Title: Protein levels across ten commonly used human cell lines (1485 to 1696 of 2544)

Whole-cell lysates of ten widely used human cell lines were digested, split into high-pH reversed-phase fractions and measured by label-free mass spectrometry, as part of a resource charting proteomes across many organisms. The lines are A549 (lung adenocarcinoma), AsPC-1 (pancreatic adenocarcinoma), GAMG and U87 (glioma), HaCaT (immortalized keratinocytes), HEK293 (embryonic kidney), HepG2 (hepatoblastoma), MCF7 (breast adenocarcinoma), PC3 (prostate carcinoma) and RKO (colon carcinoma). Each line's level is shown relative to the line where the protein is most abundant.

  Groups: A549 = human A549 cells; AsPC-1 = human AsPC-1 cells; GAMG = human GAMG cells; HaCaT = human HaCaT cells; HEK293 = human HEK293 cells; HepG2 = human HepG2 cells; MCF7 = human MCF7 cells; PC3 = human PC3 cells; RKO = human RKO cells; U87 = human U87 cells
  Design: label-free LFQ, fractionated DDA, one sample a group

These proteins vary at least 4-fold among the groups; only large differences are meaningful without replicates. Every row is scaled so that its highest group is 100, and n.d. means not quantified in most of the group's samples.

gene	description	A549	AsPC-1	GAMG	HaCaT	HEK293	HepG2	MCF7	PC3	RKO	U87
IFT25	Intraflagellar transport protein 25 homolog	23	69	100	20	40	12	8	35	21	45
NR3C1	Glucocorticoid receptor	100	81	98	46	30	22	27	16	n.d.	44
HSDL1	Inactive hydroxysteroid dehydrogenase-like protein 1	23	21	25	15	26	100	58	31	30	69
HOOK1	Protein Hook homolog 1	7	100	n.d.	37	37	57	77	10	10	16
ATP5IF1	ATPase inhibitor, mitochondrial	14	43	67	100	25	21	23	47	42	62
GRAMD1A	Protein Aster-A	100	1	6	2	15	1	4	22	5	11
TOR4A	Torsin-4A	50	24	2	61	n.d.	11	n.d.	11	100	<1
MSI2	RNA-binding protein Musashi homolog 2	63	98	23	15	75	100	50	85	35	35
HEL-S-273	Epididymis secretory protein Li 273	100	21	33	n.d.	n.d.	n.d.	n.d.	n.d.	n.d.	n.d.
AP2S1	AP-2 complex subunit sigma	34	51	66	57	21	34	27	88	27	100
SLCO4A1	Solute carrier organic anion transporter family member 4A1	<1	n.d.	n.d.	n.d.	1	n.d.	1	100	3	n.d.
HERC2	E3 ubiquitin-protein ligase HERC2	65	54	76	76	94	16	52	66	100	76
SGPL1	Sphingosine-1-phosphate lyase 1	92	93	32	92	48	100	89	98	34	13
NEXN	Nexilin	3	<1	100	4	2	n.d.	n.d.	26	n.d.	2
HACD2	Very-long-chain (3R)-3-hydroxyacyl-CoA dehydratase 2	43	92	43	100	33	71	65	47	31	4
ALG2	Alpha-1,3/1,6-mannosyltransferase ALG2	31	61	50	68	17	100	50	42	28	93
DTX3L	E3 ubiquitin-protein ligase DTX3L	20	100	51	71	4	15	33	50	8	13
TBC1D5	TBC1 domain family member 5	88	54	70	26	22	62	46	100	17	78
TTF2	Transcription termination factor 2	16	56	91	58	55	9	100	14	72	6
HOOK3	Protein Hook homolog 3	94	29	83	52	56	60	6	57	49	100
RIPOR1	Rho family-interacting cell polarization regulator 1	21	45	54	35	17	14	28	47	50	100
PBRM1	Protein polybromo-1	46	94	22	83	100	76	62	44	71	65
NRP1	Neuropilin-1	9	n.d.	14	n.d.	<1	<1	10	100	1	51
TGOLN2	Trans-Golgi network integral membrane protein 2	36	54	73	26	16	100	51	44	60	48
SYNPO	SYNPO protein	78	12	100	17	n.d.	n.d.	n.d.	16	n.d.	25
Q8IUI2	MAZ protein	14	10	8	26	100	10	38	7	5	5
OXNAD1	Oxidoreductase NAD-binding domain-containing protein 1	15	27	12	14	16	31	22	n.d.	23	100
IVNS1ABP	Influenza virus NS1A-binding protein	57	50	n.d.	73	10	n.d.	35	9	78	100
LZTFL1	Leucine zipper transcription factor-like protein 1	24	39	100	46	61	23	22	67	40	59
ERLEC1	Endoplasmic reticulum lectin 1	41	22	38	13	14	100	41	30	16	36
HSPA13	Heat shock 70 kDa protein 13	34	31	67	4	38	55	40	63	51	100
TUBB8	Tubulin beta-8 chain	3	1	100	2	2	2	2	90	70	91
NSA2	Ribosome biogenesis protein NSA2 homolog	63	55	47	70	73	100	55	24	95	39
GALNT5	Polypeptide N-acetylgalactosaminyltransferase 5	1	3	n.d.	100	n.d.	n.d.	n.d.	n.d.	n.d.	4
SMAP	Small acidic protein	72	26	22	57	58	100	71	29	33	39
SCML2	Sex comb on midleg-like protein 2	36	13	14	n.d.	100	29	10	10	n.d.	2
SPC24	Kinetochore protein Spc24	22	32	100	37	45	<1	36	9	30	42
DUSP9	Dual specificity protein phosphatase 9	n.d.	2	n.d.	5	9	100	n.d.	n.d.	n.d.	n.d.
GPATCH4	G patch domain-containing protein 4	37	67	17	52	84	30	74	53	100	35
TUT7	Terminal uridylyltransferase 7	35	33	17	65	27	21	32	<1	48	100
SPART	Spartin	44	100	67	67	69	5	17	15	n.d.	49
POGLUT3	Protein O-glucosyltransferase 3	26	34	100	10	57	68	44	66	22	44
TNPO2	Transportin-2	24	38	41	55	57	57	87	100	45	64
TOR1B	Torsin-1B	27	40	83	56	13	30	33	16	24	100
ABCC4	ATP-binding cassette sub-family C member 4	100	13	16	37	48	18	18	20	21	9
H6PD	GDH/6PGL endoplasmic bifunctional protein	35	13	42	44	10	100	17	27	<1	63
SORBS2	Sorbin and SH3 domain-containing protein 2	n.d.	100	3	n.d.	n.d.	24	n.d.	n.d.	n.d.	98
DNASE2	Deoxyribonuclease-2-alpha	17	23	16	23	22	16	100	23	19	39
CKS1B	Cyclin-dependent kinases regulatory subunit 1	67	94	37	100	60	12	61	48	40	32
RABEPK	Rab9 effector protein with kelch motifs	28	42	48	100	36	61	33	19	55	49
PDLIM2	PDZ and LIM domain protein 2	40	100	16	88	4	3	28	16	21	14
Q5U0L9	Homer protein homolog 3	21	22	72	59	<1	9	30	46	28	100
DICER1	Endoribonuclease Dicer	45	64	9	100	98	76	74	4	43	40
FN3KRP	Ketosamine-3-kinase	100	68	43	63	39	92	30	61	20	45
SHPK	Sedoheptulokinase	27	13	39	27	57	100	62	53	30	88
MRPL53	Large ribosomal subunit protein mL53	85	58	56	25	88	100	77	54	59	71
CIT	Citron Rho-interacting kinase	72	79	100	64	37	n.d.	49	60	17	69
SUN2	SUN domain-containing protein 2	84	70	35	88	66	100	47	18	8	72
PRMT6	Protein arginine N-methyltransferase 6	n.d.	11	10	7	12	16	100	6	2	5
INPPL1	Phosphatidylinositol 3,4,5-trisphosphate 5-phosphatase 2	52	46	61	30	47	26	100	66	47	24
PBXIP1	Pre-B-cell leukemia transcription factor-interacting protein 1	57	20	27	18	7	48	44	100	n.d.	21
NOP10	H/ACA ribonucleoprotein complex subunit 3	54	58	19	51	54	100	48	32	38	21
PDPK1/PDPK2P	3-phosphoinositide-dependent protein kinase 1	37	40	34	51	37	100	58	36	20	41
MSI1	RNA-binding protein Musashi homolog 1	17	32	9	8	71	30	30	34	100	15
TCEAL3/TCEAL6	Transcription elongation factor A protein-like 3	19	17	85	46	8	n.d.	99	100	14	100
GREB1	Protein GREB1	n.d.	n.d.	n.d.	n.d.	n.d.	11	100	n.d.	n.d.	n.d.
UBR7	Putative E3 ubiquitin-protein ligase UBR7	46	58	78	45	80	20	100	60	94	52
COX6A1	Cytochrome c oxidase subunit 6A1, mitochondrial	73	64	22	90	61	100	67	34	28	49
IFI35	Interferon-induced 35 kDa protein	44	100	33	22	n.d.	4	8	20	13	22
RGS10	Regulator of G-protein signaling 10	38	61	51	28	38	20	30	49	100	15
ASB6	Ankyrin repeat and SOCS box protein 6	3	15	16	15	28	n.d.	16	8	100	24
BPHL	Serine hydrolase BPHL	50	22	46	36	15	100	69	48	26	14
CASP1	Caspase-1	n.d.	100	43	28	n.d.	<1	n.d.	n.d.	n.d.	n.d.
CCDC88A	Girdin	100	23	75	n.d.	73	31	3	60	43	34
COX7A2L	Cytochrome c oxidase subunit 7A2-like, mitochondrial	100	59	40	36	16	75	53	53	39	92
NAGPA	N-acetylglucosamine-1-phosphodiester alpha-N-acetylglucosaminidase	7	2	3	3	<1	100	8	2	2	2
MYO15B	Myosin XVB	100	n.d.	<1	n.d.	n.d.	<1	n.d.	n.d.	n.d.	n.d.
NCDN	Neurochondrin	26	26	44	35	100	16	43	38	49	75
MCRIP1	Mapk-regulated corepressor-interacting protein 1	58	6	38	17	58	100	20	45	32	45
ABR	Active breakpoint cluster region-related protein	68	1	82	19	12	8	26	35	40	100
CENPV	Centromere protein V	44	7	3	4	69	100	6	n.d.	33	n.d.
NUSAP1	Nucleolar and spindle-associated protein 1	19	100	45	67	67	n.d.	22	50	44	8
LRRFIP2	Leucine-rich repeat flightless-interacting protein 2	100	68	70	51	40	39	23	73	48	80
CARD19	Caspase recruitment domain-containing protein 19	36	22	42	62	12	26	64	39	10	100
SRFBP1	Serum response factor-binding protein 1	28	19	29	14	30	29	25	8	100	37
KNTC1	Kinetochore-associated protein 1	75	65	100	71	62	32	38	63	15	30
ATP2C1	Calcium-transporting ATPase type 2C member 1	35	15	46	57	22	23	47	25	40	100
POLA2	DNA polymerase alpha subunit B	68	56	100	80	99	15	68	69	81	53
HRAS	GTPase HRas	41	22	32	44	24	42	100	34	12	19
SRGAP1	SLIT-ROBO Rho GTPase-activating protein 1	57	36	80	24	11	10	14	76	4	100
CYP2S1	Cytochrome P450 2S1	100	15	n.d.	50	<1	3	<1	5	n.d.	n.d.
BCL10	B-cell lymphoma/leukemia 10	16	25	53	25	19	20	16	40	100	11
LAMA3	Laminin subunit alpha-3	3	6	n.d.	100	n.d.	n.d.	n.d.	11	n.d.	n.d.
RHPN2	Rhophilin-2	80	100	2	14	n.d.	31	71	11	10	n.d.
GNG5	Guanine nucleotide-binding protein G(I)/G(S)/G(O) subunit gamma-5	28	32	100	51	27	58	71	51	51	24
DGAT1	Diacylglycerol O-acyltransferase 1	20	24	21	17	10	100	22	72	43	6
AAK1	AP2-associated protein kinase 1	50	47	91	50	24	41	23	100	46	93
LACTB	Serine beta-lactamase-like protein LACTB, mitochondrial	100	46	99	28	14	60	66	29	20	73
GTF3C2	General transcription factor 3C polypeptide 2	62	55	25	53	100	90	70	36	64	14
DNMBP	Dynamin-binding protein	47	38	64	64	24	11	n.d.	28	43	100
SSH3	Protein phosphatase Slingshot homolog 3	40	63	23	100	4	21	83	60	30	22
ACT	Actin-like protein	45	55	100	36	4	20	32	63	30	81
HSD17B2	17-beta-hydroxysteroid dehydrogenase type 2	n.d.	<1	n.d.	n.d.	n.d.	100	n.d.	13	n.d.	n.d.
NPC2	NPC intracellular cholesterol transporter 2	74	19	18	96	21	87	9	61	15	100
BCAR3	Breast cancer anti-estrogen resistance protein 3	18	75	37	53	<1	n.d.	<1	100	n.d.	n.d.
FAT1	Protocadherin Fat 1	20	100	17	17	3	24	6	2	n.d.	2
ZNF512	Zinc finger protein 512	81	12	14	13	100	68	15	n.d.	44	58
ORM1	Alpha-1-acid glycoprotein 1	100	n.d.	2	n.d.	16	55	1	n.d.	n.d.	n.d.
OTUD6B	Deubiquitinase OTUD6B	20	48	30	23	36	17	41	100	83	66
NR2C2AP	Nuclear receptor 2C2-associated protein	24	34	28	46	26	14	100	25	56	61
DDR2	Discoidin domain-containing receptor 2	17	3	16	13	n.d.	23	21	5	36	100
RRAS	Ras-related protein R-Ras	100	17	96	29	2	n.d.	9	63	3	79
CLDN3	Claudin-3	4	4	n.d.	n.d.	n.d.	n.d.	100	60	n.d.	n.d.
PADI2	Protein-arginine deiminase type-2	<1	100	n.d.	n.d.	n.d.	n.d.	24	n.d.	n.d.	n.d.
NUDT11	Diphosphoinositol polyphosphate phosphohydrolase 3-beta	24	26	31	30	100	38	25	27	29	32
BCAS1	Breast carcinoma-amplified sequence 1	69	n.d.	n.d.	4	n.d.	n.d.	100	n.d.	n.d.	n.d.
PLAT	Tissue-type plasminogen activator	n.d.	22	n.d.	1	n.d.	n.d.	n.d.	100	n.d.	n.d.
AUH	Methylglutaconyl-CoA hydratase, mitochondrial	23	15	3	18	21	100	10	n.d.	16	10
MMP2	72 kDa type IV collagenase	n.d.	n.d.	2	1	n.d.	n.d.	n.d.	n.d.	n.d.	100
CHD3	Chromodomain-helicase-DNA-binding protein 3	100	14	10	40	54	n.d.	34	20	33	14
NOM1	Nucleolar MIF4G domain-containing protein 1	24	22	32	29	49	41	52	26	100	44
ARHGEF10	Rho guanine nucleotide exchange factor 10	100	35	95	45	24	n.d.	21	12	15	14
QPCTL	Glutaminyl-peptide cyclotransferase-like protein	23	30	32	12	14	100	37	25	14	64
RAB23	Ras-related protein Rab-23	21	26	45	17	41	33	30	42	16	100
PLEKHA7	Pleckstrin homology domain-containing family A member 7	28	17	n.d.	100	3	29	9	7	n.d.	n.d.
HMCES	Abasic site processing protein HMCES	22	100	28	52	28	13	64	12	33	9
B3KTS4	cDNA FLJ38665 fis, clone HLUNG2003378, highly similar to Rho guanine nucleotide exchange factor 16	4	83	n.d.	55	1	39	100	6	30	n.d.
WDR70	WD repeat-containing protein 70	50	100	72	74	79	49	47	35	52	20
B4DQ92	Hematopoietic lineage cell-specific protein	n.d.	n.d.	n.d.	n.d.	n.d.	n.d.	n.d.	100	n.d.	15
APOBEC3F	single-stranded DNA cytosine deaminase	7	14	21	11	6	4	7	100	12	n.d.
ARRB2	Beta-arrestin-2	34	12	8	9	55	22	10	11	100	8
KDSR	3-ketodihydrosphingosine reductase	26	37	36	100	20	24	22	37	49	38
BPNT2	Golgi-resident adenosine 3',5'-bisphosphate 3'-phosphatase	78	66	86	39	43	47	67	25	75	100
CHCHD2/CHCHD2P9	Coiled-coil-helix-coiled-coil-helix domain-containing protein 2	51	44	86	70	80	26	25	64	86	100
LRSAM1	E3 ubiquitin-protein ligase LRSAM1	71	24	29	100	28	28	77	23	53	56
MRPL43	Large ribosomal subunit protein mL43	41	44	41	95	63	100	71	6	88	73
BRAT1	Integrator complex assembly factor BRAT1	60	100	77	95	53	15	82	59	86	59
CAMSAP3	Calmodulin-regulated spectrin-associated protein 3	15	24	n.d.	35	23	100	58	47	38	n.d.
MYL9	Myosin regulatory light polypeptide 9	2	17	100	18	n.d.	<1	n.d.	9	16	53
PHLDB1	Pleckstrin homology-like domain family B member 1	14	19	30	100	7	12	5	16	3	5
EPDR1	Mammalian ependymin-related protein 1	93	n.d.	8	n.d.	n.d.	89	9	25	n.d.	100
MELTF	Melanotransferrin	100	2	n.d.	96	54	5	11	5	n.d.	n.d.
MET	Hepatocyte growth factor receptor	47	70	100	15	1	23	<1	92	5	34
PRC1	Protein regulator of cytokinesis 1	42	28	65	100	87	12	22	27	35	40
COA7	Cytochrome c oxidase assembly factor 7	18	62	30	31	68	100	32	36	53	23
TSC22D4	TSC22 domain family protein 4	31	66	65	31	22	16	100	52	72	62
MMAB	Corrinoid adenosyltransferase MMAB	58	78	100	87	73	98	100	26	20	69
B4DZC6	BBSome complex member BBS5	6	n.d.	8	10	6	12	7	5	100	12
CYTH2	Cytohesin-2	29	100	11	26	5	2	13	8	19	8
THUMPD3	tRNA (guanine(6)-N(2))-methyltransferase THUMP3	77	62	100	43	59	22	76	59	83	84
ATE1	Arginyl-tRNA--protein transferase 1	65	32	25	38	30	100	21	35	32	40
FANCD2	Fanconi anemia group D2 protein	38	68	87	46	100	3	59	17	47	34
MME	Neprilysin	n.d.	5	22	5	n.d.	n.d.	n.d.	n.d.	n.d.	100
DNAJC10	DnaJ homolog subfamily C member 10	67	52	36	37	61	98	50	75	13	100
LRRC8A	Volume-regulated anion channel subunit LRRC8A	39	100	55	89	24	29	31	65	51	47
PAXX	Protein PAXX	65	92	32	87	68	29	61	51	100	24
POLR3A	DNA-directed RNA polymerase III subunit RPC1	35	48	4	44	100	88	51	82	49	22
B3KM58	glutaminase	62	14	56	48	36	100	14	54	44	32
PTBP2	Polypyrimidine tract-binding protein 2	n.d.	8	100	n.d.	9	n.d.	n.d.	2	3	3
TIMM10	Mitochondrial import inner membrane translocase subunit Tim10	56	42	14	37	33	56	89	100	15	41
ECHDC1	Ethylmalonyl-CoA decarboxylase	57	37	69	59	23	49	21	15	91	100
PPIC	Peptidyl-prolyl cis-trans isomerase C	17	46	46	15	11	8	100	20	6	34
SNX8	Sorting nexin-8	45	56	100	26	13	22	40	43	44	61
DPY19L1	Protein C-mannosyl-transferase DPY19L1	85	23	100	21	24	26	14	43	22	55
MRPS26	Small ribosomal subunit protein mS26	58	57	31	48	50	100	57	17	54	39
BCL2L1	Bcl-2-like protein 1	42	25	25	23	4	100	15	65	19	19
FXYD5	FXYD domain-containing ion transport regulator 5	22	56	37	24	22	n.d.	n.d.	43	100	52
NUDT19	Acyl-coenzyme A diphosphatase NUDT19	68	39	n.d.	41	73	36	35	13	62	100
PTPN6	Tyrosine-protein phosphatase non-receptor type 6	52	25	n.d.	84	<1	13	100	9	n.d.	n.d.
BUB1B	Mitotic checkpoint serine/threonine-protein kinase BUB1 beta	19	64	51	87	74	6	17	100	54	5
B3KPX5	Asparaginyl-tRNA synthetase	32	21	20	38	31	100	24	55	11	2
LIMD1	LIM domain-containing protein 1	80	49	100	36	62	19	36	88	63	67
THYN1	Thymocyte nuclear protein 1	22	47	37	62	42	100	23	65	51	28
PLD3	5'-3' exonuclease PLD3	100	57	10	<1	28	57	24	31	1	45
ZEB1	Zinc finger E-box-binding homeobox 1	5	n.d.	8	n.d.	18	3	n.d.	3	100	12
CHTF18	Chromosome transmission fidelity protein 18 homolog	36	60	34	86	62	5	100	23	71	30
ARMH3	Armadillo-like helical domain-containing protein 3	16	36	100	55	45	26	17	60	24	91
DHRS4/DHRS4L2	Dehydrogenase/reductase SDR family member 4	67	26	41	66	42	93	100	69	19	51
GALNT1	Polypeptide N-acetylgalactosaminyltransferase 1	100	10	5	23	11	44	12	15	20	35
TPBG	Trophoblast glycoprotein	21	77	38	38	13	<1	100	43	2	96
KDM2A	Lysine-specific demethylase 2A	34	63	29	100	40	26	62	39	63	18
PLEKHA6	Pleckstrin homology domain-containing family A member 6	53	100	n.d.	1	n.d.	13	22	34	1	n.d.
BLM	RecQ-like DNA helicase BLM	41	21	100	65	61	17	24	36	56	74
KLC3	Kinesin light chain 3	<1	100	1	66	9	n.d.	18	3	7	<1
MON2	Protein MON2 homolog	92	63	88	59	74	52	80	100	6	95
PURB	Transcriptional regulator protein Pur-beta	38	54	96	83	13	31	57	100	40	64
SETD7	Histone-lysine N-methyltransferase SETD7	55	88	11	19	67	n.d.	100	32	61	97
MICAL2	[F-actin]-monooxygenase MICAL2	16	5	100	17	2	n.d.	<1	15	8	82
ENO3	Beta-enolase	100	6	34	10	4	24	6	74	21	11
DNAJB2	DnaJ homolog subfamily B member 2	24	21	100	39	15	22	30	76	44	43
LIMK2	Protein phosphatase 1 regulatory subunit 14	23	100	70	78	59	44	95	79	84	60
P3H2	Prolyl 3-hydroxylase 2	30	55	84	100	7	n.d.	n.d.	n.d.	n.d.	n.d.
UBAC1	Ubiquitin-associated domain-containing protein 1	14	17	11	100	30	8	26	9	20	20
ZNF217	Zinc finger protein 217	9	11	14	11	4	15	100	29	1	8
ABHD12	Lysophosphatidylserine lipase ABHD12	86	46	100	63	16	84	99	49	46	30
CDH13	Cadherin-13	n.d.	25	16	27	n.d.	n.d.	n.d.	n.d.	n.d.	100
ARID1B	AT-rich interactive domain-containing protein 1B	34	15	48	38	100	61	39	30	32	46
PTPN13	Tyrosine-protein phosphatase non-receptor type 13	4	100	n.d.	54	83	n.d.	2	2	n.d.	1
UBE2V2	Ubiquitin-conjugating enzyme E2 variant 2	47	41	78	22	60	35	48	77	100	81
NFIC	Nuclear factor 1 C-type	49	31	65	42	7	10	44	47	50	100
PSMB10	Proteasome subunit beta type-10	12	100	78	39	n.d.	10	n.d.	n.d.	n.d.	21
DEGS1	Sphingolipid delta(4)-desaturase DES1	40	100	17	33	29	23	14	64	29	38
SIL1	Nucleotide exchange factor SIL1	26	29	44	39	15	14	100	n.d.	50	18
TLE1	Transducin-like enhancer protein 1	36	11	33	23	100	21	25	12	5	17
KIFC1	Kinesin-like protein KIFC1	31	73	79	96	53	16	57	74	100	25
TXNRD2	Thioredoxin reductase 2, mitochondrial	55	54	55	68	100	86	82	55	24	63
CASP4	Caspase-4	7	85	23	52	n.d.	22	<1	26	100	20
NDUFB8	NADH dehydrogenase [ubiquinone] 1 beta subcomplex subunit 8, mitochondrial	70	54	13	38	45	100	54	18	24	41
MFF	Mitochondrial fission factor	100	25	68	47	37	51	77	81	39	88
TRPM4	Transient receptor potential cation channel subfamily M member 4	9	100	n.d.	15	2	n.d.	31	34	<1	2
DYNC2H1	Cytoplasmic dynein 2 heavy chain 1	29	43	37	45	100	21	41	81	31	45
CARS2	Probable cysteine--tRNA ligase, mitochondrial	53	36	27	96	67	100	18	36	26	41